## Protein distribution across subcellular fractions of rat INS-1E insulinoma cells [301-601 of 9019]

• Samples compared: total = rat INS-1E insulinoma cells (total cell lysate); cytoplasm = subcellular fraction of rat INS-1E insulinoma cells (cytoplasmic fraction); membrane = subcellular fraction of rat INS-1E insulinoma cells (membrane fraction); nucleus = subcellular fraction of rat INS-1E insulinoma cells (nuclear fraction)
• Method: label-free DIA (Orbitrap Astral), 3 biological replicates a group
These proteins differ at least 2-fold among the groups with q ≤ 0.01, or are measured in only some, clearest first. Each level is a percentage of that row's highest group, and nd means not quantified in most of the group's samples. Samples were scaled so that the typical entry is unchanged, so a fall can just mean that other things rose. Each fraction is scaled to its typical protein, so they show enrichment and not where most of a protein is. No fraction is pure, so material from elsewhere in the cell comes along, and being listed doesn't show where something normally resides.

| Gene | total | cytoplasm | membrane | nucleus |
| --- | --- | --- | --- | --- |
| Gnl3 | 10 | 1 | 6 | 100 |
| Pmm2 | 30 | 100 | 7 | 1 |
| Ppm1e | 36 | 100 | 1 | 1 |
| Eno1 | 31 | 100 | <1 | <1 |
| Fkbp4 | 26 | 100 | 2 | 2 |
| Cast | 19 | 100 | 1 | 1 |
| Prdx1l1 | 25 | 100 | <1 | 2 |
| Uhrf1 | 7 | <1 | 14 | 100 |
| Zfp326 | 10 | 1 | 3 | 100 |
| Heatr1 | 8 | 1 | 8 | 100 |
| Nampt | 30 | 100 | 1 | 1 |
| Ylpm1 | 7 | <1 | 3 | 100 |
| Ccdc86 | 7 | 1 | 4 | 100 |
| Gnaz | 10 | <1 | 10 | 100 |
| Hmgcs1 | 31 | 100 | 1 | 2 |
| Mrrf | 39 | 1 | 100 | 9 |
| Idh3a | 37 | <1 | 100 | 12 |
| Pgls | 31 | 100 | 1 | <1 |
| Hmgb3 | 28 | 100 | 8 | 1 |
| Srek1 | 17 | 1 | 29 | 100 |
| Asns | 37 | 100 | 1 | 1 |
| Map2k2 | 31 | 100 | 1 | 3 |
| Zmynd8 | 12 | 1 | 13 | 100 |
| Srpra | 35 | <1 | 100 | 16 |
| Nsa2 | 9 | <1 | 3 | 100 |
| Ik | 21 | 2 | 33 | 100 |
| Twf1 | 26 | 100 | 1 | 12 |
| Tceal6 | 18 | 100 | 1 | 1 |
| Akap17a | 9 | 1 | 14 | 100 |
| Pacsin1 | 23 | 100 | 3 | 1 |
| Ppat | 30 | 100 | 2 | 1 |
| Cstf3 | 11 | 1 | 15 | 100 |
| Vta1 | 27 | 100 | 2 | 5 |
| Pogz | 8 | 1 | 7 | 100 |
| Sipa1l3 | 7 | 1 | 3 | 100 |
| Ndufa9 | 14 | <1 | 21 | 100 |
| Gfus | 31 | 100 | 1 | 1 |
| Abr | 25 | 100 | 2 | 2 |
| Prpf38b | 15 | 2 | 29 | 100 |
| Uba2 | 42 | 100 | 1 | 2 |
| Kif11 | 10 | 7 | 2 | 100 |
| Otud6b | 26 | 100 | 2 | 1 |
| Serpinb6a | 33 | 100 | 2 | 1 |
| Zfp800 | 5 | nd | <1 | 100 |
| Hnrnph2 | 8 | 1 | 5 | 100 |
| U2af2 | 15 | 1 | 32 | 100 |
| Mtpn | 20 | 100 | 2 | 1 |
| Gsr | 19 | 100 | 6 | 2 |
| Glud1 | 35 | <1 | 100 | 19 |
| Dcps | 43 | 100 | 1 | 1 |
| Ndufs4 | 16 | <1 | 20 | 100 |
| Ggct | 32 | 100 | <1 | 1 |
| Cox5b | 7 | <1 | 2 | 100 |
| Usp47 | 32 | 100 | 2 | 2 |
| Adar | 9 | 1 | 10 | 100 |
| Nop56 | 6 | 2 | 20 | 100 |
| Top1 | 32 | <1 | 100 | 23 |
| Ppme1 | 31 | 100 | 1 | 2 |
| Psmg1 | 36 | 100 | 2 | 1 |
| Ppp1r7 | 36 | 100 | 2 | 2 |
| Pacsin2 | 24 | 100 | 6 | 2 |
| Cox4i1 | 15 | <1 | 6 | 100 |
| Cisd2 | 52 | <1 | 100 | 8 |
| Ogdh | 38 | 1 | 100 | 53 |
| Nsmce4a | 9 | 1 | 18 | 100 |
| Sfr1 | 26 | 100 | 1 | <1 |
| Usp5 | 37 | 100 | 1 | 2 |
| Smarcb1 | 13 | 2 | 19 | 100 |
| Vapa | 40 | 1 | 100 | 33 |
| Ddx27 | 8 | 1 | 3 | 100 |
| Dnm1l | 35 | 100 | 1 | 4 |
| Masp2 | 38 | 100 | <1 | 1 |
| Ddx24 | 10 | 1 | 12 | 100 |
| Tes | 31 | 100 | 1 | 3 |
| Hadha | 32 | <1 | 100 | 28 |
| Srsf2 | 9 | 1 | 4 | 100 |
| Dhx37 | 7 | 1 | 8 | 100 |
| Paf1 | 12 | 1 | 26 | 100 |
| Mbd2 | 16 | 1 | 29 | 100 |
| Ndufs5 | 21 | <1 | 24 | 100 |
| Vapb | 37 | <1 | 100 | 23 |
| Nat10 | 10 | 1 | 18 | 100 |
| Aarsd1 | 24 | 100 | <1 | <1 |
| Mybbp1a | 31 | 1 | 80 | 100 |
| Carhsp1 | 19 | 100 | <1 | <1 |
| Glul | 31 | 100 | 2 | 2 |
| Fabp5 | 32 | 100 | 1 | <1 |
| Tbl2 | 32 | 2 | 100 | 20 |
| Prmt3 | 32 | 100 | 1 | 2 |
| Srsf11 | 16 | 1 | 36 | 100 |
| Ppp1r9b | 6 | 1 | 2 | 100 |
| Zng1a | 31 | 100 | 1 | 2 |
| Nt5c2 | 40 | 100 | 1 | 3 |
| Neu1 | 26 | <1 | 45 | 100 |
| Yipf4 | 39 | 1 | 100 | 20 |
| Psmg3 | 34 | 100 | 1 | 1 |
| Adss2 | 31 | 100 | 1 | 1 |
| Snf8 | 28 | 100 | 2 | 2 |
| Por | 39 | <1 | 100 | 28 |
| Luc7l3 | 15 | 2 | 26 | 100 |
| Ptpn11 | 35 | 100 | 2 | 3 |
| Csrp1 | 32 | 100 | 1 | 1 |
| Ak3 | 37 | <1 | 100 | 10 |
| Anxa10 | 32 | 100 | 2 | 2 |
| Pitpnb | 40 | 100 | 2 | 1 |
| U2af1l4 | 16 | 1 | 27 | 100 |
| Gar1 | 14 | 2 | 42 | 100 |
| Pfdn1 | 30 | 100 | 2 | 2 |
| Tkfc | 34 | 100 | 2 | 2 |
| Zfp394 | 25 | <1 | 100 | 22 |
| Gstk1 | 43 | 1 | 100 | 9 |
| Baz1b | 13 | 2 | 2 | 100 |
| Pfkl | 26 | 100 | 5 | 1 |
| Tex10 | 8 | 1 | 12 | 100 |
| Pdxk | 12 | 100 | <1 | <1 |
| Cpsf1 | 8 | 1 | 5 | 100 |
| Smarca5 | 16 | 1 | 17 | 100 |
| Arpin | 38 | 100 | <1 | 3 |
| Crybb3 | 28 | 100 | 1 | <1 |
| Lxn | 28 | 100 | 2 | 1 |
| Ola1 | 27 | 100 | 2 | 2 |
| Smarcd2 | 14 | 1 | 21 | 100 |
| Vps4b | 30 | 100 | 2 | 3 |
| Acly | 27 | 100 | 2 | 2 |
| Cand1 | 35 | 100 | 3 | 2 |
| Nrdc | 31 | 100 | 2 | 2 |
| Jup | 14 | 1 | 19 | 100 |
| Cad | 29 | 100 | 1 | 3 |
| Nudt2 | 31 | 100 | 2 | 1 |
| Ahsa1 | 31 | 100 | 1 | 2 |
| Tpt1 | 40 | 100 | <1 | 1 |
| Nudt5 | 44 | 100 | 1 | 2 |
| Srsf4 | 13 | <1 | 3 | 100 |
| Prtfdc1 | 32 | 100 | 1 | <1 |
| Gfm1 | 38 | 1 | 100 | 17 |
| Gstm4 | 27 | 100 | 1 | 2 |
| Mcts1 | 30 | 100 | 4 | 2 |
| Txnl1 | 33 | 100 | 5 | 2 |
| Nop2 | 10 | <1 | 14 | 100 |
| Lasp1 | 33 | 100 | <1 | 2 |
| Slc25a11 | 24 | <1 | 54 | 100 |
| Itpk1 | 31 | 100 | 2 | 3 |
| Nup188 | 6 | 4 | 1 | 100 |
| Urod | 32 | 100 | 1 | 1 |
| Lima1 | 6 | 4 | 2 | 100 |
| Ddost | 40 | <1 | 100 | 35 |
| Hadhb | 33 | <1 | 100 | 27 |
| Pc | 49 | 1 | 100 | 21 |
| H1-1 | 38 | <1 | 78 | 100 |
| Svil | 6 | 2 | 2 | 100 |
| Lrrc59 | 41 | <1 | 100 | 16 |
| Taf3 | 34 | <1 | 100 | 19 |
| Sri | 33 | 100 | 1 | 2 |
| Abcb8 | 40 | 1 | 100 | 65 |
| Smchd1 | 6 | 1 | 8 | 100 |
| Dstn | 31 | 100 | 2 | 9 |
| Pnisr | 4 | nd | 1 | 100 |
| Map2k1 | 32 | 100 | 2 | 2 |
| Nefh | 6 | 4 | 1 | 100 |
| Stk38 | 33 | 100 | 1 | 2 |
| Ndufb6 | 17 | <1 | 14 | 100 |
| Atp5f1b | 44 | <1 | 100 | 29 |
| Chd3 | 15 | 1 | 26 | 100 |
| Nasp | 31 | 100 | 3 | 1 |
| Esd | 27 | 100 | <1 | 1 |
| Pak2 | 39 | 100 | 2 | 4 |
| Cand2 | 32 | 100 | 2 | 2 |
| Slc25a1 | 40 | <1 | 92 | 100 |
| Lcmt1 | 31 | 100 | nd | <1 |
| Pdlim7 | 8 | <1 | 7 | 100 |
| Atad1 | 11 | <1 | 14 | 100 |
| Ncbp3 | 8 | 1 | 6 | 100 |
| Anxa7 | 35 | 100 | 1 | 2 |
| Bin1 | 20 | 100 | 1 | 1 |
| Fyttd1 | 9 | 1 | 4 | 100 |
| Cnrip1 | 37 | 100 | 1 | 2 |
| Ldhb | 26 | 100 | <1 | <1 |
| Mob2 | 36 | 100 | <1 | 2 |
| Phb2 | 45 | <1 | 100 | 79 |
| Trip13 | 32 | 100 | 1 | 2 |
| Lonp1 | 36 | <1 | 100 | 21 |
| Smarcc2 | 15 | 1 | 23 | 100 |
| Snx6 | 31 | 100 | 2 | 2 |
| Smu1 | 14 | 2 | 14 | 100 |
| Ptpn6 | 26 | 100 | 2 | 2 |
| Ptar1 | 34 | 100 | 2 | 2 |
| Rps6ka3 | 29 | 100 | 2 | 5 |
| Ostc | 43 | <1 | 100 | 45 |
| Atxn10 | 40 | 100 | 2 | 3 |
| Atp5po | 38 | <1 | 100 | 18 |
| Letm1 | 37 | 2 | 100 | 15 |
| Nol6 | 9 | 2 | 3 | 100 |
| Pdcd5 | 26 | 100 | <1 | 1 |
| Cpsf4 | 8 | 1 | 5 | 100 |
| Wdr1 | 32 | 100 | 2 | 19 |
| Npepps | 37 | 100 | 8 | 2 |
| Mak16 | 9 | 1 | 4 | 100 |
| Ddx50 | 8 | <1 | 8 | 100 |
| Ubl5 | 47 | 100 | 2 | 13 |
| Scrib | 9 | 2 | 8 | 100 |
| Ube3d | 23 | 100 | 1 | <1 |
| LOC120102832 | 5 | nd | <1 | 100 |
| Phactr4 | 19 | 100 | 3 | 1 |
| Hars1 | 27 | 100 | 3 | 2 |
| Ssr4 | 36 | <1 | 100 | 32 |
| Utp14a | 7 | 2 | 3 | 100 |
| Akap8 | 8 | 2 | 3 | 100 |
| Atp2a3 | 36 | <1 | 100 | 19 |
| Cryzl1 | 33 | 100 | 2 | 2 |
| Rrbp1 | 41 | 1 | 100 | 16 |
| Rabggtb | 28 | 100 | 2 | 2 |
| Atp5f1a | 37 | <1 | 100 | 20 |
| Myg1 | 28 | 100 | 4 | 2 |
| Cpsf7 | 17 | <1 | 40 | 100 |
| Cdc5l | 17 | 1 | 34 | 100 |
| Gls | 44 | <1 | 100 | 20 |
| Psmd9 | 26 | 100 | 2 | 1 |
| Hnrnph1 | 10 | 2 | 6 | 100 |
| Tbcc | 35 | 100 | 2 | 4 |
| Ccdc47 | 35 | 2 | 100 | 19 |
| Adnp2 | 7 | 1 | 3 | 100 |
| Memo1 | 34 | 100 | 2 | 3 |
| Ranbp2 | 6 | 1 | 2 | 100 |
| Senp1 | 5 | 1 | <1 | 100 |
| Suclg1 | 35 | <1 | 100 | 9 |
| Arl3 | 49 | 100 | 2 | 3 |
| Gapvd1 | 31 | 100 | 2 | 3 |
| C1h11orf58 | 17 | 100 | 1 | <1 |
| Htra2 | 11 | <1 | 4 | 100 |
| Dhfr | 33 | 100 | 3 | 1 |
| Drg2 | 26 | 100 | 5 | 2 |
| Nsdhl | 35 | 1 | 100 | 16 |
| Prp4k | 9 | 1 | 4 | 100 |
| Hspa9 | 58 | <1 | 100 | 52 |
| Akr7a2 | 32 | 100 | 5 | 2 |
| Usp14 | 31 | 100 | 5 | 2 |
| Amph | 23 | 100 | 1 | 2 |
| Czib | 32 | 100 | <1 | <1 |
| Lcp1 | 30 | 100 | 2 | 7 |
| Ak1 | 29 | 100 | 2 | 4 |
| Add3 | 8 | 10 | 2 | 100 |
| Eef1akmt2 | 29 | 100 | <1 | nd |
| C1qbp | 37 | <1 | 100 | 93 |
| Cpsf6 | 12 | 1 | 18 | 100 |
| Gnl1 | 26 | 100 | 2 | 3 |
| Hnrnpul2 | 8 | 2 | 5 | 100 |
| Flot1 | 12 | 1 | 2 | 100 |
| Hsd17b4 | 39 | 1 | 100 | 13 |
| Ankfy1 | 24 | 100 | 2 | 2 |
| LOC120095536 | 20 | 2 | 26 | 100 |
| Grhpr | 38 | 100 | 7 | 2 |
| Cbx4 | 18 | 2 | 30 | 100 |
| Cebpz | 6 | nd | 1 | 100 |
| Rbmx | 12 | 2 | 16 | 100 |
| Ntan1 | 25 | 100 | 1 | 2 |
| Park7 | 26 | 100 | 2 | <1 |
| Ddc | 30 | 100 | 2 | 2 |
| Gdap1 | 30 | <1 | 66 | 100 |
| Mta1 | 16 | 1 | 20 | 100 |
| Vps36 | 24 | 100 | 2 | 2 |
| Asl | 28 | 100 | 2 | 2 |
| Fndc3b | 33 | 2 | 100 | 38 |
| Tmem165 | 26 | 2 | 100 | 22 |
| Ciapin1 | 25 | 100 | 1 | 2 |
| St3gal1 | 40 | 2 | 100 | 61 |
| Cyct | 52 | 1 | 100 | 4 |
| Safb2 | 8 | 2 | 7 | 100 |
| Uck1 | 29 | 100 | 2 | 2 |
| Stat1 | 38 | 100 | 2 | 3 |
| Canx | 43 | <1 | 100 | 23 |
| Cycs | 32 | <1 | 100 | 4 |
| Enoph1 | 31 | 100 | nd | <1 |
| Ndufa2 | 42 | <1 | 47 | 100 |
| Pcp4 | 13 | 100 | <1 | <1 |
| Pck2 | 41 | 1 | 100 | 14 |
| Eno2 | 100 | 83 | <1 | 2 |
| Sdhb | 38 | 2 | 100 | 11 |
| Mtap | 31 | 100 | 2 | 5 |
| Ppp6c | 23 | 100 | 2 | 4 |
| Actn1 | 8 | 8 | 1 | 100 |
| Terf2 | 14 | 2 | 23 | 100 |
| Etfb | 49 | <1 | 100 | 12 |
| Nol9 | 10 | 2 | 13 | 100 |
| Mtdh | 33 | 1 | 100 | 18 |
| Braf | 26 | 100 | 2 | 3 |
| Pdap1 | 24 | 100 | 4 | <1 |
| Ints5 | 16 | 2 | 29 | 100 |
| LOC134485936 | 13 | <1 | 8 | 100 |
| Numa1 | 23 | 2 | 95 | 100 |
| Sdf2 | 47 | <1 | 81 | 100 |
| Rprd2 | 11 | 2 | 13 | 100 |
| Appl1 | 39 | 100 | 2 | 3 |
| Oxsr1 | 25 | 100 | 2 | 3 |
| Snrnp40 | 13 | 1 | 10 | 100 |
| Tra2a | 12 | 2 | 4 | 100 |
| Nup155 | 8 | <1 | 8 | 100 |
| Atp2a2 | 35 | <1 | 100 | 21 |
| Rbm17 | 7 | 2 | 2 | 100 |
| Pfn2 | 26 | 100 | 1 | 2 |
| Ogfr | 37 | 100 | 2 | 1 |
| Gnpnat1 | 27 | 100 | <1 | 1 |